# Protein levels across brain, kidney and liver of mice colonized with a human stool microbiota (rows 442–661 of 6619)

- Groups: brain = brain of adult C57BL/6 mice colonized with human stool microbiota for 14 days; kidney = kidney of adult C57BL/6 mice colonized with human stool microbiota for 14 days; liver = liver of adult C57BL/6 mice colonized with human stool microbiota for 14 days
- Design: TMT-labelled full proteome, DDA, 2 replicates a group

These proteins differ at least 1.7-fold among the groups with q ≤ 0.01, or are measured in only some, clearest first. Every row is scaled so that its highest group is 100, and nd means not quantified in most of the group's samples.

| gene name | protein id | description | brain | kidney | liver |
| --- | --- | --- | --- | --- | --- |
| Hao2 | Q9NYQ2 | 2-Hydroxyacid oxidase 2 | 12 | 100 | 14 |
| Mbl2 | P41317 | Mannose-binding protein C | 12 | 24 | 100 |
| Gsg1l | D3Z7H4 | Germ cell-specific gene 1-like protein | 100 | 13 | 13 |
| Nrcam | Q810U4 | Neuronal cell adhesion molecule | 100 | 13 | 17 |
| Sds | Q8VBT2 | L-serine dehydratase/L-threonine deaminase | 7 | 7 | 100 |
| Cplx3 | Q8R1B5 | Complexin-3 | 100 | 12 | 15 |
| Slc35g2 | D3YVE8 | Solute carrier family 35 member G2 | 100 | 13 | 13 |
| Slco4c1 | Q8BGD4 | Solute carrier organic anion transporter family member 4C1 | 13 | 100 | 13 |
| Sox21 | Q811W0 | Transcription factor SOX-21 | 100 | 12 | 12 |
| Sst | P60041 | Somatostatin | 100 | 24 | 8 |
| Gdap1 | O88741 | Ganglioside-induced differentiation-associated protein 1 | 100 | 12 | 17 |
| Rgs8 | Q8BXT1 | Regulator of G-protein signaling 8 | 100 | 12 | 15 |
| Atp6v0a4 | Q920R6 | V-type proton ATPase 116 kDa subunit a 4 | 13 | 100 | 16 |
| Ca12 | Q8CI85 | Carbonic anhydrase 12 | 13 | 100 | 16 |
| Nsf | P46460 | Vesicle-fusing ATPase | 100 | 14 | 13 |
| Cldn3 | Q9Z0G9 | Claudin-3 | 13 | 24 | 100 |
| Dmgdh | Q9DBT9 | Dimethylglycine dehydrogenase, mitochondrial | 11 | 24 | 100 |
| Rrbp1 | Q99PL5 | Ribosome-binding protein 1 | 12 | 26 | 100 |
| Dpys | Q9EQF5 | Dihydropyrimidinase | 14 | 12 | 100 |
| Thnsl2 | Q80W22 | Threonine synthase-like 2 | 13 | 100 | 52 |
| Tead4 | Q62296 | Transcriptional enhancer factor TEF-3 | 13 | 100 | 55 |
| Nags | Q8R4H7 | N-acetylglutamate synthase, mitochondrial | 12 | 14 | 100 |
| Rims4 | P60191 | Regulating synaptic membrane exocytosis protein 4 | 100 | 12 | 22 |
| Gstt1 | Q64471 | Glutathione S-transferase theta-1 | 13 | 34 | 100 |
| Kcnc3 | Q63959 | Voltage-gated potassium channel KCNC3 | 100 | 13 | 16 |
| Sardh | Q99LB7 | Sarcosine dehydrogenase, mitochondrial | 12 | 29 | 100 |
| Fez1 | Q8K0X8 | Fasciculation and elongation protein zeta-1 | 100 | 13 | 18 |
| Cda | P56389 | Cytidine deaminase | 13 | 100 | 13 |
| Ak1 | Q9R0Y5 | Adenylate kinase isoenzyme 1 | 100 | 28 | 12 |
| Camk2g | Q923T9 | Calcium/calmodulin-dependent protein kinase type II subunit gamma | 100 | 13 | 15 |
| Dpyd | Q8CHR6 | Dihydropyrimidine dehydrogenase [NADP(+)] | 12 | 20 | 100 |
| Selenbp2 | Q63836 | Selenium-binding protein 2 | 11 | 37 | 100 |
| Slco1b2 | Q9JJL3 | Solute carrier organic anion transporter family member 1B2 | 16 | 13 | 100 |
| Umod | Q91X17 | Uromodulin | 11 | 100 | 18 |
| Aldh1l1 | Q8R0Y6 | Cytosolic 10-formyltetrahydrofolate dehydrogenase | 11 | 24 | 100 |
| Pdia5 | Q921X9 | Protein disulfide-isomerase A5 | 13 | 23 | 100 |
| Tmem63c | Q8CBX0 | Osmosensitive cation channel TMEM63C | 100 | 13 | 16 |
| Prmt8 | Q6PAK3 | Protein arginine N-methyltransferase 8 | 100 | 13 | 18 |
| Nol3 | Q9D1X0 | Nucleolar protein 3 | 100 | 36 | 12 |
| Podxl2 | Q8CAE9 | Podocalyxin-like protein 2 | 12 | 16 | 100 |
| S100b | P50114 | Protein S100-B | 100 | 13 | 15 |
| Fbp1 | Q9QXD6 | Fructose-1,6-bisphosphatase 1 | 13 | 82 | 100 |
| Pkm | P52480 | Pyruvate kinase PKM | 100 | 27 | 13 |
| Sparcl1 | P70663 | SPARC-like protein 1 | 100 | 11 | 11 |
| Gpt | Q8QZR5 | Alanine aminotransferase 1 | 13 | 15 | 100 |
| Prkar2b | P31324 | cAMP-dependent protein kinase type II-beta regulatory subunit | 100 | 17 | 13 |
| Dio1 | Q61153 | Type I iodothyronine deiodinase | 13 | 21 | 100 |
| Slc7a10 | P63115 | Asc-type amino acid transporter 1 | 100 | 15 | 13 |
| Apol9b | Q8C7I4 | Apolipoprotein L 9b | 13 | 14 | 100 |
| Rtn4r | Q99PI8 | Reticulon-4 receptor | 100 | 13 | 23 |
| Acsbg1 | Q99PU5 | Long-chain-fatty-acid--CoA ligase ACSBG1 | 100 | 13 | 15 |
| Haao | Q78JT3 | 3-hydroxyanthranilate 3,4-dioxygenase | 12 | 32 | 100 |
| Akap5 | D3YVF0 | A-kinase anchor protein 5 | 100 | 12 | 12 |
| Gabrb1 | P50571 | Gamma-aminobutyric acid receptor subunit beta-1 | 100 | 12 | 16 |
| Slc10a2 | P70172 | Ileal sodium/bile acid cotransporter | 14 | 100 | 15 |
| F3 | P20352 | Tissue factor | 100 | 16 | 13 |
| Map6d1 | Q14BB9 | MAP6 domain-containing protein 1 | 100 | 11 | 13 |
| Htr2a | P35363 | 5-hydroxytryptamine receptor 2A | 100 | 13 | 17 |
| Tubb6 | Q922F4 | Tubulin beta-6 chain | 100 | 14 | 13 |
| G6pc1 | P35576 | Glucose-6-phosphatase catalytic subunit 1 | 13 | 100 | 83 |
| Slc6a18 | O88576 | Sodium-dependent neutral amino acid transporter B(0)AT3 | 14 | 100 | 18 |
| Cyp2a5 | P20852 | Cytochrome P450 2A5 | 10 | 24 | 100 |
| Miox | Q9QXN5 | Inositol oxygenase | 14 | 100 | 15 |
| Idh2 | P54071 | Isocitrate dehydrogenase [NADP], mitochondrial | 14 | 100 | 28 |
| Lhfpl4 | Q5U4E0 | LHFPL tetraspan subfamily member 4 protein | 100 | 14 | 16 |
| Cpne7 | Q0VE82 | Copine-7 | 100 | 12 | 14 |
| Cyp4f15 | Q99N18 | Cytochrome P450 CYP4F15 | 12 | 16 | 100 |
| Cnih2 | O35089 | Protein cornichon homolog 2 | 100 | 14 | 14 |
| Gabra5 | Q8BHJ7 | Gamma-aminobutyric acid receptor subunit alpha-5 | 100 | 13 | 14 |
| Slc6a17 | Q8BJI1 | Sodium-dependent neutral amino acid transporter SLC6A17 | 100 | 13 | 15 |
| Gjc3 | Q921C1 | Gap junction gamma-3 protein | 100 | 13 | 12 |
| Ceacam2 | Q925P2 | Cell adhesion molecule CEACAM2 | 14 | 26 | 100 |
| Cbarp | Q66L44 | Voltage-dependent calcium channel beta subunit-associated regulatory protein | 100 | 13 | 17 |
| Prkcb | P68404 | Protein kinase C beta type | 100 | 13 | 14 |
| Agxt | O35423 | Alanine--glyoxylate aminotransferase | 12 | 13 | 100 |
| Hykk | Q5U5V2 | Hydroxylysine kinase | 14 | 100 | 39 |
| Diras2 | Q5PR73 | GTP-binding protein Di-Ras2 | 100 | 14 | 16 |
| Inmt | P40936 | Indolethylamine N-methyltransferase | 11 | 75 | 100 |
| Slc38a1 | Q8K2P7 | Sodium-coupled neutral amino acid symporter 1 | 100 | 14 | 17 |
| Cldn11 | Q60771 | Claudin-11 | 100 | 11 | 11 |
| Gys2 | Q8VCB3 | Glycogen [starch] synthase, liver | 13 | 13 | 100 |
| Gckr | Q91X44 | Glucokinase regulatory protein | 12 | 11 | 100 |
| Mgst1 | Q91VS7 | Microsomal glutathione S-transferase 1 | 12 | 13 | 100 |
| Fmo2 | Q8K2I3 | Dimethylaniline monooxygenase [N-oxide-forming] 2 | 13 | 100 | 39 |
| Calml4 | Q91WQ9 | Calmodulin-like protein 4 | 14 | 100 | 20 |
| Cbln3 | Q9JHG0 | Cerebellin-3 | 100 | 13 | 18 |
| Agmat | A2AS89 | Guanidino acid hydrolase, mitochondrial | 16 | 14 | 100 |
| Pex5l | Q8C437 | PEX5-related protein | 100 | 14 | 16 |
| Pde10a | Q8CA95 | cAMP and cAMP-inhibited cGMP 3',5'-cyclic phosphodiesterase 10A | 100 | 13 | 17 |
| Slc25a15 | Q9WVD5 | Mitochondrial ornithine transporter 1 | 14 | 45 | 100 |
| Ntrk2 | P15209 | BDNF/NT-3 growth factors receptor | 100 | 13 | 14 |
| Aldh6a1 | Q9EQ20 | Methylmalonate-semialdehyde/malonate-semialdehyde dehydrogenase [acylating], mitochondrial | 14 | 100 | 54 |
| Tmbim6 | Q9D2C7 | Bax inhibitor 1 | 13 | 37 | 100 |
| Smpd3 | Q9JJY3 | Sphingomyelin phosphodiesterase 3 | 100 | 13 | 19 |
| Slc6a1 | P31648 | Sodium- and chloride-dependent GABA transporter 1 | 100 | 10 | 10 |
| Cacng8 | Q8VHW2 | Voltage-dependent calcium channel gamma-8 subunit | 100 | 13 | 17 |
| Slc8a2 | Q8K596 | Sodium/calcium exchanger 2 | 100 | 14 | 21 |
| Lbhd2 | G3UW55 | LBH domain-containing 2 | 100 | 11 | 18 |
| Nat8f7 | E0CYR6 | N-acetyltransferase family 8 member 7 | 14 | 100 | 19 |
| Slc34a3 | Q80SU6 | Sodium-dependent phosphate transport protein 2C | 14 | 100 | 16 |
| Pfkfb1 | P70266 | 6-phosphofructo-2-kinase/fructose-2,6-bisphosphatase 1 | 16 | 14 | 100 |
| Ephx2 | P34914 | Bifunctional epoxide hydrolase 2 | 12 | 59 | 100 |
| Slc1a2 | P43006 | Excitatory amino acid transporter 2 | 100 | 14 | 16 |
| Mag | P20917 | Myelin-associated glycoprotein | 100 | 13 | 14 |
| Aqp4 | P55088 | Aquaporin-4 | 100 | 16 | 13 |
| Slco2a1 | Q9EPT5 | Solute carrier organic anion transporter family member 2A1 | 14 | 62 | 100 |
| Steap4 | Q923B6 | Metalloreductase STEAP4 | 12 | 17 | 100 |
| Syngr3 | Q8R191 | Synaptogyrin-3 | 100 | 14 | 18 |
| Acsm1 | Q91VA0 | Acyl-coenzyme A synthetase ACSM1, mitochondrial | 11 | 46 | 100 |
| Aadac | Q99PG0 | Arylacetamide deacetylase | 13 | 20 | 100 |
| Nsg1 | Q62092 | Neuronal vesicle trafficking-associated protein 1 | 100 | 14 | 18 |
| Carmil2 | Q3V3V9 | Capping protein, Arp2/3 and myosin-I linker protein 2 | 100 | 14 | 21 |
| Lect2 | O88803 | Leukocyte cell-derived chemotaxin-2 | 11 | 67 | 100 |
| Dnajc12 | Q9R022 | DnaJ homolog subfamily C member 12 | 15 | 100 | 14 |
| Hsd17b2 | P51658 | Estradiol 17-beta-dehydrogenase 2 | 11 | 19 | 100 |
| Smpdl3a | P70158 | Cyclic GMP-AMP phosphodiesterase SMPDL3A | 14 | 100 | 21 |
| Cldn10 | Q9Z0S6 | Claudin-10 | 69 | 100 | 13 |
| Pgam2 | O70250 | Phosphoglycerate mutase 2 | 20 | 100 | 14 |
| Slc1a1 | P51906 | Excitatory amino acid transporter 3 | 34 | 100 | 14 |
| Scrn1 | Q9CZC8 | Secernin-1 | 100 | 12 | 13 |
| Palm | Q9Z0P4 | Paralemmin-1 | 100 | 24 | 12 |
| Hsd17b6 | Q9R092 | 17-beta-hydroxysteroid dehydrogenase type 6 | 13 | 15 | 100 |
| Vat1l | Q80TB8 | Synaptic vesicle membrane protein VAT-1 homolog-like | 100 | 9 | 11 |
| Ace2 | Q8R0I0 | Angiotensin-converting enzyme 2 | 17 | 100 | 14 |
| Plin2 | P43883 | Perilipin-2 | 13 | 17 | 100 |
| Sult2a8 | Q8BGL3 | Sulfotransferase 2A8 | 13 | 15 | 100 |
| Cbln2 | Q8BGU2 | Cerebellin-2 | 100 | 12 | 18 |
| Prelid2 | Q0VBB0 | PRELI domain-containing protein 2 | 14 | 100 | 19 |
| Misp3 | A0A087WQ89 | MISP family member 3 | 14 | 100 | 34 |
| Slc22a13 | Q6A4L0 | Solute carrier family 22 member 13 | 14 | 100 | 18 |
| Tubb2a | Q7TMM9 | Tubulin beta-2A chain | 100 | 18 | 14 |
| Pmch | P56942 | Pro-MCH | 100 | 14 | 16 |
| Ces2g | E9PV38 | Carboxylic ester hydrolase | 14 | 32 | 100 |
| Cyp2c39 | P56656 | Cytochrome P450 2C39 | 15 | 8 | 100 |
| Adhfe1 | Q8R0N6 | Hydroxyacid-oxoacid transhydrogenase, mitochondrial | 14 | 100 | 69 |
| Prodh2 | Q8VCZ9 | Hydroxyproline dehydrogenase | 14 | 24 | 100 |
| Ttc9 | Q3V038 | Tetratricopeptide repeat protein 9A | 100 | 14 | 82 |
| Nrn1 | Q8CFV4 | Neuritin | 100 | 14 | 20 |
| Scrg1 | O88745 | Scrapie-responsive protein 1 | 100 | 14 | 19 |
| Cyp7b1 | Q60991 | Cytochrome P450 7B1 | 13 | 43 | 100 |
| Astn1 | Q61137 | Astrotactin-1 | 100 | 13 | 15 |
| Slco2b1 | Q8BXB6 | Solute carrier organic anion transporter family member 2B1 | 14 | 19 | 100 |
| Tmem178b | A0A5F8MQ13 | Transmembrane protein 178B | 100 | 11 | 11 |
| Hsd11b1 | P50172 | 11-beta-hydroxysteroid dehydrogenase 1 | 14 | 20 | 100 |
| Mme | Q61391 | Neprilysin | 14 | 100 | 24 |
| Nptx1 | Q62443 | Neuronal pentraxin-1 | 100 | 14 | 17 |
| Scp2 | P32020 | Sterol carrier protein 2 | 10 | 46 | 100 |
| Pnck | Q9QYK9 | Calcium/calmodulin-dependent protein kinase type 1B | 61 | 14 | 100 |
| Rab30 | Q923S9 | Ras-related protein Rab-30 | 100 | 14 | 26 |
| Ezr | P26040 | Ezrin | 17 | 100 | 14 |
| Adcy1 | O88444 | Adenylate cyclase type 1 | 100 | 14 | 18 |
| Nudt7 | Q99P30 | Peroxisomal coenzyme A diphosphatase NUDT7 | 11 | 13 | 100 |
| Wasf1 | Q8R5H6 | Actin-binding protein WASF1 | 100 | 14 | 17 |
| Synpr | Q8BGN8 | Synaptoporin | 100 | 15 | 15 |
| Oxct1 | Q9D0K2 | Succinyl-CoA:3-ketoacid coenzyme A transferase 1, mitochondrial | 39 | 100 | 15 |
| Acads | Q07417 | Short-chain specific acyl-CoA dehydrogenase, mitochondrial | 14 | 100 | 87 |
| Nptn | P97300 | Neuroplastin | 100 | 13 | 12 |
| Rtl8c | Q9D6I0 | Cxx1c protein | 100 | 13 | 13 |
| Atp6v1b1 | Q91YH6 | V-type proton ATPase subunit B, kidney isoform | 18 | 100 | 15 |
| H6pd | Q8CFX1 | GDH/6PGL endoplasmic bifunctional protein | 14 | 47 | 100 |
| Plppr2 | Q8VCY8 | Phospholipid phosphatase-related protein type 2 | 100 | 13 | 14 |
| Cpt1b | Q924X2 | Carnitine O-palmitoyltransferase 1, muscle isoform | 15 | 100 | 16 |
| Ccsap | Q8QZT2 | Centriole, cilia and spindle-associated protein | 100 | 13 | 15 |
| Acmsd | Q8R519 | 2-amino-3-carboxymuconate-6-semialdehyde decarboxylase | 15 | 100 | 71 |
| Tubb4a | Q9D6F9 | Tubulin beta-4A chain | 100 | 20 | 15 |
| Pxmp2 | P42925 | Peroxisomal membrane protein 2 | 14 | 55 | 100 |
| Iglon5 | Q8HW98 | IgLON family member 5 | 100 | 15 | 26 |
| Acsl5 | Q8JZR0 | Long-chain-fatty-acid--CoA ligase 5 | 13 | 17 | 100 |
| Ak2 | Q9WTP6 | Adenylate kinase 2, mitochondrial | 14 | 70 | 100 |
| Lgi3 | Q8K406 | Leucine-rich repeat LGI family member 3 | 100 | 14 | 19 |
| Gabrg3 | P27681 | Gamma-aminobutyric acid receptor subunit gamma-3 | 100 | 13 | 15 |
| Syndig1 | A2ANU3 | Synapse differentiation-inducing gene protein 1 | 100 | 24 | 15 |
| Clcnkb | Q9WUB6 | Chloride channel protein ClC-Kb | 15 | 100 | 17 |
| P4hb | P09103 | Protein disulfide-isomerase | 12 | 33 | 100 |
| Gprc5c | Q8K3J9 | G-protein coupled receptor family C group 5 member C | 15 | 100 | 24 |
| Spock2 | Q9ER58 | Testican-2 | 100 | 15 | 18 |
| Cyp2c67 | Q569X9 | Cytochrome P450, family 2, subfamily c, polypeptide 67 | 12 | 12 | 100 |
| Mpp2 | Q9WV34 | MAGUK p55 subfamily member 2 | 100 | 16 | 14 |
| Pkia | P63248 | cAMP-dependent protein kinase inhibitor alpha | 100 | 13 | 11 |
| Creg1 | O88668 | Protein CREG1 | 14 | 27 | 100 |
| Cryz | P47199 | Quinone oxidoreductase | 15 | 100 | 33 |
| Cyrib | Q921M7 | CYFIP-related Rac1 interactor B | 100 | 15 | 15 |
| Ush1c | Q9ES64 | Harmonin | 15 | 100 | 20 |
| Cyp4x1 | Q6A152 | Cytochrome P450 4X1 | 35 | 13 | 100 |
| Acad12 | D3Z7X0 | Acyl-Coenzyme A dehydrogenase family, member 12 | 15 | 100 | 31 |
| Hdgfl3 | Q9JMG7 | Hepatoma-derived growth factor-related protein 3 | 100 | 26 | 14 |
| Fabp3 | P11404 | Fatty acid-binding protein, heart | 86 | 100 | 15 |
| Ncan | P55066 | Neurocan core protein | 100 | 14 | 16 |
| Dpysl5 | Q9EQF6 | Dihydropyrimidinase-related protein 5 | 100 | 15 | 17 |
| Fam131b | Q3TY60 | Protein FAM131B | 100 | 13 | 15 |
| Pak1 | O88643 | Serine/threonine-protein kinase PAK 1 | 100 | 20 | 13 |
| Aldh1a7 | O35945 | Aldehyde dehydrogenase, cytosolic 1 | 14 | 17 | 100 |
| Dpysl4 | O35098 | Dihydropyrimidinase-related protein 4 | 100 | 15 | 17 |
| Sez6l | Q6P1D5 | Seizure 6-like protein | 100 | 15 | 18 |
| Csrp3 | P50462 | Cysteine and glycine-rich protein 3 | 47 | 13 | 100 |
| Tubb3 | Q9ERD7 | Tubulin beta-3 chain | 100 | 13 | 14 |
| Stum | Q0VBF8 | Protein stum homolog | 100 | 15 | 24 |
| Rida | P52760 | 2-iminobutanoate/2-iminopropanoate deaminase | 15 | 95 | 100 |
| Gpm6b | P35803 | Neuronal membrane glycoprotein M6-b | 100 | 14 | 15 |
| Adk | P55264 | Adenosine kinase | 14 | 17 | 100 |
| Amy2a5 | P00688 | Pancreatic alpha-amylase 2a5 | 12 | 8 | 100 |
| Dbndd1 | Q9CZ00 | Dysbindin domain-containing protein 1 | 100 | 13 | 22 |
| Rftn2 | Q8CHX7 | Raftlin-2 | 100 | 15 | 25 |
| Glb1l | Q8VC60 | Beta-galactosidase-1-like protein | 15 | 100 | 30 |
| Rab3c | P62823 | Ras-related protein Rab-3C | 100 | 16 | 15 |
| Cmtm6 | Q9CZ69 | CKLF-like MARVEL transmembrane domain-containing protein 6 | 15 | 100 | 42 |
| Cyp2d22 | Q9JKY7 | Cytochrome P450 | 17 | 15 | 100 |
| Mup17 | B5X0G2 | Major urinary protein 17 | 15 | 14 | 100 |
| Fbp2 | P70695 | Fructose-1,6-bisphosphatase isozyme 2 | 15 | 100 | 16 |
| Icam5 | Q60625 | Intercellular adhesion molecule 5 | 100 | 15 | 22 |
| Cyp27a1 | Q9DBG1 | Sterol 26-hydroxylase, mitochondrial | 13 | 18 | 100 |
| Stx1a | O35526 | Syntaxin-1A | 100 | 13 | 13 |
| Phyhip | Q8K0S0 | Phytanoyl-CoA hydroxylase-interacting protein | 100 | 13 | 14 |
| Inhbc | P55104 | Inhibin beta C chain | 14 | 14 | 100 |
| Pvalb | P32848 | Parvalbumin alpha | 100 | 18 | 11 |
| Tmprss6 | Q9DBI0 | Transmembrane protease serine 6 | 14 | 40 | 100 |
| Atp6v1c2 | Q99L60 | V-type proton ATPase subunit C 2 | 15 | 100 | 20 |
| Oasl1 | Q8VI94 | 2'-5'-oligoadenylate synthase-like protein 1 | 15 | 19 | 100 |
| Mup8 | E9PVW0 | Major urinary protein 8 | 17 | 15 | 100 |
| Acsf2 | Q8VCW8 | Medium-chain acyl-CoA ligase ACSF2, mitochondrial | 19 | 15 | 100 |